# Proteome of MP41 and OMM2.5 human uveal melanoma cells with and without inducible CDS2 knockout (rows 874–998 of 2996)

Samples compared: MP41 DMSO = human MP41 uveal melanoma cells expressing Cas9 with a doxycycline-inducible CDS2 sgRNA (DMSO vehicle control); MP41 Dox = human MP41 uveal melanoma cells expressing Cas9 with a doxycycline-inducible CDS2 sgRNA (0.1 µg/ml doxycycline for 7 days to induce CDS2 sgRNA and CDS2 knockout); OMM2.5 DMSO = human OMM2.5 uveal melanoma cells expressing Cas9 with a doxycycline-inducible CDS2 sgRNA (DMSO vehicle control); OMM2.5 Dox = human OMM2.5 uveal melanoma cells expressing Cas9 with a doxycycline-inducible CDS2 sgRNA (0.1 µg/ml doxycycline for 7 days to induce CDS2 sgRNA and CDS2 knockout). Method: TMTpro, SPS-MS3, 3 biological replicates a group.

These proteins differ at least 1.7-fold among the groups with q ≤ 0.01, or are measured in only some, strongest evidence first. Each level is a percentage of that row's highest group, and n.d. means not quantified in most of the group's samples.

CDCA3 [Q99618]; MP41 DMSO = 100, MP41 Dox = 85, OMM2.5 DMSO = 67, OMM2.5 Dox = 27
CDC42EP3 [Q9UKI2]; MP41 DMSO = 100, MP41 Dox = 99, OMM2.5 DMSO = 50, OMM2.5 Dox = 30
CBR4 [Q8N4T8]; MP41 DMSO = 28, MP41 Dox = 31, OMM2.5 DMSO = 72, OMM2.5 Dox = 100
NCAPG [Q9BPX3]; MP41 DMSO = 100, MP41 Dox = 92, OMM2.5 DMSO = 64, OMM2.5 Dox = 29
PLPBP [O94903]; MP41 DMSO = 97, MP41 Dox = 100, OMM2.5 DMSO = 27, OMM2.5 Dox = 37
C1orf52 [Q8N6N3]; MP41 DMSO = 100, MP41 Dox = 91, OMM2.5 DMSO = 40, OMM2.5 Dox = 32
DTL [Q9NZJ0]; MP41 DMSO = 60, MP41 Dox = 52, OMM2.5 DMSO = 100, OMM2.5 Dox = 25
APIP [Q96GX9]; MP41 DMSO = 100, MP41 Dox = 90, OMM2.5 DMSO = 31, OMM2.5 Dox = 37
DCUN1D5 [Q9BTE7]; MP41 DMSO = 36, MP41 Dox = 38, OMM2.5 DMSO = 91, OMM2.5 Dox = 100
GFUS [Q13630]; MP41 DMSO = 36, MP41 Dox = 36, OMM2.5 DMSO = 96, OMM2.5 Dox = 100
AIFM2 [Q9BRQ8]; MP41 DMSO = 32, MP41 Dox = 34, OMM2.5 DMSO = 79, OMM2.5 Dox = 100
LRRC1 [Q9BTT6]; MP41 DMSO = 100, MP41 Dox = 90, OMM2.5 DMSO = 45, OMM2.5 Dox = 34
GPC1 [P35052]; MP41 DMSO = 100, MP41 Dox = 100, OMM2.5 DMSO = 21, OMM2.5 Dox = 33
ASPSCR1 [Q9BZE9]; MP41 DMSO = 34, MP41 Dox = 40, OMM2.5 DMSO = 93, OMM2.5 Dox = 100
METTL8 [Q9H825]; MP41 DMSO = 33, MP41 Dox = 37, OMM2.5 DMSO = 100, OMM2.5 Dox = 98
HIRIP3 [Q9BW71]; MP41 DMSO = 100, MP41 Dox = 94, OMM2.5 DMSO = 66, OMM2.5 Dox = 30
UBN1 [Q9NPG3]; MP41 DMSO = 100, MP41 Dox = 95, OMM2.5 DMSO = 48, OMM2.5 Dox = 35
IFT70A [Q86WT1]; MP41 DMSO = 24, MP41 Dox = 26, OMM2.5 DMSO = 91, OMM2.5 Dox = 100
ZBTB38 [Q8NAP3]; MP41 DMSO = 100, MP41 Dox = 93, OMM2.5 DMSO = 31, OMM2.5 Dox = 32
CTNNB1 [P35222]; MP41 DMSO = 97, MP41 Dox = 100, OMM2.5 DMSO = 40, OMM2.5 Dox = 36
LIAS [O43766]; MP41 DMSO = 34, MP41 Dox = 35, OMM2.5 DMSO = 86, OMM2.5 Dox = 100
TIMELESS [Q9UNS1]; MP41 DMSO = 100, MP41 Dox = 82, OMM2.5 DMSO = 69, OMM2.5 Dox = 27
MCM5 [P33992]; MP41 DMSO = 100, MP41 Dox = 87, OMM2.5 DMSO = 44, OMM2.5 Dox = 30
PHIP [Q8WWQ0]; MP41 DMSO = 99, MP41 Dox = 100, OMM2.5 DMSO = 37, OMM2.5 Dox = 33
DNAJC8 [O75937]; MP41 DMSO = 100, MP41 Dox = 92, OMM2.5 DMSO = 35, OMM2.5 Dox = 29
CYLD [Q9NQC7]; MP41 DMSO = 98, MP41 Dox = 100, OMM2.5 DMSO = 43, OMM2.5 Dox = 36
LONRF2 [Q1L5Z9]; MP41 DMSO = 100, MP41 Dox = 90, OMM2.5 DMSO = 38, OMM2.5 Dox = 25
DNAL1 [Q4LDG9]; MP41 DMSO = 100, MP41 Dox = 98, OMM2.5 DMSO = 34, OMM2.5 Dox = 30
VMA21 [Q3ZAQ7]; MP41 DMSO = 100, MP41 Dox = 99, OMM2.5 DMSO = 36, OMM2.5 Dox = 49
ZNF706 [Q9Y5V0]; MP41 DMSO = 36, MP41 Dox = 38, OMM2.5 DMSO = 100, OMM2.5 Dox = 81
TPD52L2 [O43399]; MP41 DMSO = 30, MP41 Dox = 38, OMM2.5 DMSO = 100, OMM2.5 Dox = 100
HMGCS1 [Q01581]; MP41 DMSO = 57, MP41 Dox = 100, OMM2.5 DMSO = 19, OMM2.5 Dox = 46
OBSL1 [O75147]; MP41 DMSO = 26, MP41 Dox = 34, OMM2.5 DMSO = 100, OMM2.5 Dox = 68
TOR1B [O14657]; MP41 DMSO = 33, MP41 Dox = 40, OMM2.5 DMSO = 100, OMM2.5 Dox = 98
WDSUB1 [Q8N9V3]; MP41 DMSO = 96, MP41 Dox = 100, OMM2.5 DMSO = 47, OMM2.5 Dox = 31
CALCOCO2 [Q13137]; MP41 DMSO = 32, MP41 Dox = 40, OMM2.5 DMSO = 59, OMM2.5 Dox = 100
FIGNL1 [Q6PIW4]; MP41 DMSO = 81, MP41 Dox = 87, OMM2.5 DMSO = 100, OMM2.5 Dox = 31
GPATCH11 [Q8N954]; MP41 DMSO = 100, MP41 Dox = 26, OMM2.5 DMSO = 72, OMM2.5 Dox = 16
KNL1 [Q8NG31]; MP41 DMSO = 100, MP41 Dox = 93, OMM2.5 DMSO = 87, OMM2.5 Dox = 28
ABHD3 [Q8WU67]; MP41 DMSO = 44, MP41 Dox = 100, OMM2.5 DMSO = 35, OMM2.5 Dox = 100
KIF11 [P52732]; MP41 DMSO = 88, MP41 Dox = 76, OMM2.5 DMSO = 100, OMM2.5 Dox = 29
TARBP1 [Q13395]; MP41 DMSO = 31, MP41 Dox = 30, OMM2.5 DMSO = 100, OMM2.5 Dox = 86
NFKB2 [Q00653]; MP41 DMSO = 35, MP41 Dox = 36, OMM2.5 DMSO = 90, OMM2.5 Dox = 100
TATDN3 [Q17R31]; MP41 DMSO = 24, MP41 Dox = 28, OMM2.5 DMSO = 90, OMM2.5 Dox = 100
PHF19 [Q5T6S3]; MP41 DMSO = 35, MP41 Dox = 31, OMM2.5 DMSO = 100, OMM2.5 Dox = 59
CEP250 [Q9BV73]; MP41 DMSO = 100, MP41 Dox = 98, OMM2.5 DMSO = 41, OMM2.5 Dox = 37
SLC2A13 [Q96QE2]; MP41 DMSO = 88, MP41 Dox = 100, OMM2.5 DMSO = 35, OMM2.5 Dox = 40
COQ8A [Q8NI60]; MP41 DMSO = 34, MP41 Dox = 36, OMM2.5 DMSO = 100, OMM2.5 Dox = 88
ATP2B4 [P23634]; MP41 DMSO = 35, MP41 Dox = 36, OMM2.5 DMSO = 100, OMM2.5 Dox = 85
CC2D1B [Q5T0F9]; MP41 DMSO = 88, MP41 Dox = 100, OMM2.5 DMSO = 37, OMM2.5 Dox = 45
MEA1 [Q16626]; MP41 DMSO = 100, MP41 Dox = 97, OMM2.5 DMSO = 32, OMM2.5 Dox = 32
SRSF9 [Q13242]; MP41 DMSO = 100, MP41 Dox = 92, OMM2.5 DMSO = 33, OMM2.5 Dox = 35
ZNF654 [Q8IZM8]; MP41 DMSO = 100, MP41 Dox = 100, OMM2.5 DMSO = 44, OMM2.5 Dox = 35
TOR3A [Q9H497]; MP41 DMSO = 46, MP41 Dox = 26, OMM2.5 DMSO = 100, OMM2.5 Dox = 71
TM9SF1 [O15321]; MP41 DMSO = 30, MP41 Dox = 43, OMM2.5 DMSO = 60, OMM2.5 Dox = 100
PPP3CB [P16298]; MP41 DMSO = 98, MP41 Dox = 100, OMM2.5 DMSO = 40, OMM2.5 Dox = 37
RAB17 [Q9H0T7]; MP41 DMSO = 35, MP41 Dox = 39, OMM2.5 DMSO = 80, OMM2.5 Dox = 100
BPNT2 [Q9NX62]; MP41 DMSO = 100, MP41 Dox = 97, OMM2.5 DMSO = 34, OMM2.5 Dox = 37
MMP14 [P50281]; MP41 DMSO = 74, MP41 Dox = 100, OMM2.5 DMSO = 35, OMM2.5 Dox = 55
MALT1 [Q9UDY8]; MP41 DMSO = 100, MP41 Dox = 95, OMM2.5 DMSO = 39, OMM2.5 Dox = 36
IGSF3 [O75054]; MP41 DMSO = 96, MP41 Dox = 100, OMM2.5 DMSO = 45, OMM2.5 Dox = 37
P2RX4 [Q99571]; MP41 DMSO = 28, MP41 Dox = 40, OMM2.5 DMSO = 55, OMM2.5 Dox = 100
ZXDC [Q2QGD7]; MP41 DMSO = 23, MP41 Dox = 21, OMM2.5 DMSO = 100, OMM2.5 Dox = 66
TBC1D13 [Q9NVG8]; MP41 DMSO = 38, MP41 Dox = 37, OMM2.5 DMSO = 100, OMM2.5 Dox = 95
DDB2 [Q92466]; MP41 DMSO = 81, MP41 Dox = 100, OMM2.5 DMSO = 35, OMM2.5 Dox = 37
FAM50A [Q14320]; MP41 DMSO = 100, MP41 Dox = 95, OMM2.5 DMSO = 43, OMM2.5 Dox = 38
DOCK5 [Q9H7D0]; MP41 DMSO = 90, MP41 Dox = 100, OMM2.5 DMSO = 34, OMM2.5 Dox = 37
TP53 [P04637]; MP41 DMSO = 85, MP41 Dox = 100, OMM2.5 DMSO = 33, OMM2.5 Dox = 28
SREBF1 [P36956]; MP41 DMSO = 30, MP41 Dox = 76, OMM2.5 DMSO = 48, OMM2.5 Dox = 100
KIF20B [Q96Q89]; MP41 DMSO = 100, MP41 Dox = 89, OMM2.5 DMSO = 88, OMM2.5 Dox = 32
TMX4 [Q9H1E5]; MP41 DMSO = 82, MP41 Dox = 100, OMM2.5 DMSO = 37, OMM2.5 Dox = 46
ZFPM1 [Q8IX07]; MP41 DMSO = 100, MP41 Dox = 92, OMM2.5 DMSO = 33, OMM2.5 Dox = 33
PPP2R5B [Q15173]; MP41 DMSO = 81, MP41 Dox = 100, OMM2.5 DMSO = 29, OMM2.5 Dox = 38
PNPO [Q9NVS9]; MP41 DMSO = 31, MP41 Dox = 32, OMM2.5 DMSO = 84, OMM2.5 Dox = 100
PTPRM [P28827]; MP41 DMSO = 91, MP41 Dox = 100, OMM2.5 DMSO = 37, OMM2.5 Dox = 33
ANKZF1 [Q9H8Y5]; MP41 DMSO = 34, MP41 Dox = 36, OMM2.5 DMSO = 100, OMM2.5 Dox = 88
STAMBPL1 [Q96FJ0]; MP41 DMSO = 34, MP41 Dox = 28, OMM2.5 DMSO = 88, OMM2.5 Dox = 100
TRIM2 [Q9C040]; MP41 DMSO = 25, MP41 Dox = 38, OMM2.5 DMSO = 36, OMM2.5 Dox = 100
RPUSD3 [Q6P087]; MP41 DMSO = 33, MP41 Dox = 35, OMM2.5 DMSO = 100, OMM2.5 Dox = 100
TMEM67 [Q5HYA8]; MP41 DMSO = 22, MP41 Dox = 35, OMM2.5 DMSO = 91, OMM2.5 Dox = 100
FAR1 [Q8WVX9]; MP41 DMSO = 84, MP41 Dox = 100, OMM2.5 DMSO = 34, OMM2.5 Dox = 44
DCP1B [Q8IZD4]; MP41 DMSO = 100, MP41 Dox = 100, OMM2.5 DMSO = 43, OMM2.5 Dox = 37
BUB1B [O60566]; MP41 DMSO = 91, MP41 Dox = 79, OMM2.5 DMSO = 100, OMM2.5 Dox = 32
POLK [Q9UBT6]; MP41 DMSO = 100, MP41 Dox = 95, OMM2.5 DMSO = 47, OMM2.5 Dox = 32
LCP1 [P13796]; MP41 DMSO = 30, MP41 Dox = 34, OMM2.5 DMSO = 83, OMM2.5 Dox = 100
CHEK1 [O14757]; MP41 DMSO = 37, MP41 Dox = 32, OMM2.5 DMSO = 100, OMM2.5 Dox = 33
SKA3 [Q8IX90]; MP41 DMSO = 100, MP41 Dox = 99, OMM2.5 DMSO = 61, OMM2.5 Dox = 29
HPS3 [Q969F9]; MP41 DMSO = 93, MP41 Dox = 100, OMM2.5 DMSO = 37, OMM2.5 Dox = 41
C8orf76 [Q96K31]; MP41 DMSO = 32, MP41 Dox = 30, OMM2.5 DMSO = 94, OMM2.5 Dox = 100
TYW5 [A2RUC4]; MP41 DMSO = 28, MP41 Dox = 38, OMM2.5 DMSO = 83, OMM2.5 Dox = 100
AGPAT4 [Q9NRZ5]; MP41 DMSO = 32, MP41 Dox = 36, OMM2.5 DMSO = 90, OMM2.5 Dox = 100
ACP6 [Q9NPH0]; MP41 DMSO = 30, MP41 Dox = 37, OMM2.5 DMSO = 76, OMM2.5 Dox = 100
DCT [P40126]; MP41 DMSO = 92, MP41 Dox = 100, OMM2.5 DMSO = 50, OMM2.5 Dox = 32
APPBP2 [Q92624]; MP41 DMSO = 35, MP41 Dox = 33, OMM2.5 DMSO = 100, OMM2.5 Dox = 92
CHML [P26374]; MP41 DMSO = 37, MP41 Dox = 32, OMM2.5 DMSO = 88, OMM2.5 Dox = 100
BACC1 [Q8IXM2]; MP41 DMSO = 85, MP41 Dox = 100, OMM2.5 DMSO = 39, OMM2.5 Dox = 37
BCS1L [Q9Y276]; MP41 DMSO = 38, MP41 Dox = 42, OMM2.5 DMSO = 79, OMM2.5 Dox = 100
CBL [P22681]; MP41 DMSO = 43, MP41 Dox = 38, OMM2.5 DMSO = 100, OMM2.5 Dox = 98
RRAGC [Q9HB90]; MP41 DMSO = 85, MP41 Dox = 100, OMM2.5 DMSO = 37, OMM2.5 Dox = 46
PAG1 [Q9NWQ8]; MP41 DMSO = 100, MP41 Dox = 96, OMM2.5 DMSO = 25, OMM2.5 Dox = 40
POLA1 [P09884]; MP41 DMSO = 100, MP41 Dox = 88, OMM2.5 DMSO = 63, OMM2.5 Dox = 30
RBKS [Q9H477]; MP41 DMSO = 29, MP41 Dox = 33, OMM2.5 DMSO = 83, OMM2.5 Dox = 100
LRP12 [Q9Y561]; MP41 DMSO = 30, MP41 Dox = 39, OMM2.5 DMSO = 83, OMM2.5 Dox = 100
CHAF1A [Q13111]; MP41 DMSO = 100, MP41 Dox = 80, OMM2.5 DMSO = 92, OMM2.5 Dox = 30
TNIP1 [Q15025]; MP41 DMSO = 100, MP41 Dox = 81, OMM2.5 DMSO = 52, OMM2.5 Dox = 33
EIF4H [Q15056]; MP41 DMSO = 100, MP41 Dox = 76, OMM2.5 DMSO = 54, OMM2.5 Dox = 23
TTC12 [Q9H892]; MP41 DMSO = 41, MP41 Dox = 37, OMM2.5 DMSO = 100, OMM2.5 Dox = 90
PCCB [P05166]; MP41 DMSO = 35, MP41 Dox = 40, OMM2.5 DMSO = 79, OMM2.5 Dox = 100
HSP90B1 [P14625]; MP41 DMSO = 98, MP41 Dox = 100, OMM2.5 DMSO = 36, OMM2.5 Dox = 38
BRWD1 [Q9NSI6]; MP41 DMSO = 96, MP41 Dox = 100, OMM2.5 DMSO = 38, OMM2.5 Dox = 32
EEA1 [Q15075]; MP41 DMSO = 100, MP41 Dox = 97, OMM2.5 DMSO = 31, OMM2.5 Dox = 37
UBR7 [Q8N806]; MP41 DMSO = 100, MP41 Dox = 88, OMM2.5 DMSO = 63, OMM2.5 Dox = 28
MYBL2 [P10244]; MP41 DMSO = 100, MP41 Dox = 87, OMM2.5 DMSO = 97, OMM2.5 Dox = 31
TMPO [P42166]; MP41 DMSO = 100, MP41 Dox = 86, OMM2.5 DMSO = 44, OMM2.5 Dox = 34
TRIM65 [Q6PJ69]; MP41 DMSO = 34, MP41 Dox = 39, OMM2.5 DMSO = 86, OMM2.5 Dox = 100
GSTA3 [Q16772]; MP41 DMSO = 100, MP41 Dox = 93, OMM2.5 DMSO = 39, OMM2.5 Dox = 34
PATL1 [Q86TB9]; MP41 DMSO = 100, MP41 Dox = 90, OMM2.5 DMSO = 48, OMM2.5 Dox = 31
ITM2C [Q9NQX7]; MP41 DMSO = 38, MP41 Dox = 42, OMM2.5 DMSO = 80, OMM2.5 Dox = 100
TRMT1 [Q9NXH9]; MP41 DMSO = 36, MP41 Dox = 36, OMM2.5 DMSO = 80, OMM2.5 Dox = 100
VRK1 [Q99986]; MP41 DMSO = 100, MP41 Dox = 99, OMM2.5 DMSO = 41, OMM2.5 Dox = 33
NAPA [P54920]; MP41 DMSO = 85, MP41 Dox = 100, OMM2.5 DMSO = 28, OMM2.5 Dox = 36
IREB2 [P48200]; MP41 DMSO = 100, MP41 Dox = 99, OMM2.5 DMSO = 43, OMM2.5 Dox = 37
CDC45 [O75419]; MP41 DMSO = 100, MP41 Dox = 90, OMM2.5 DMSO = 89, OMM2.5 Dox = 31
SERPINB8 [P50452]; MP41 DMSO = 25, MP41 Dox = 30, OMM2.5 DMSO = 52, OMM2.5 Dox = 100
CYB5R1 [Q9UHQ9]; MP41 DMSO = 31, MP41 Dox = 34, OMM2.5 DMSO = 72, OMM2.5 Dox = 100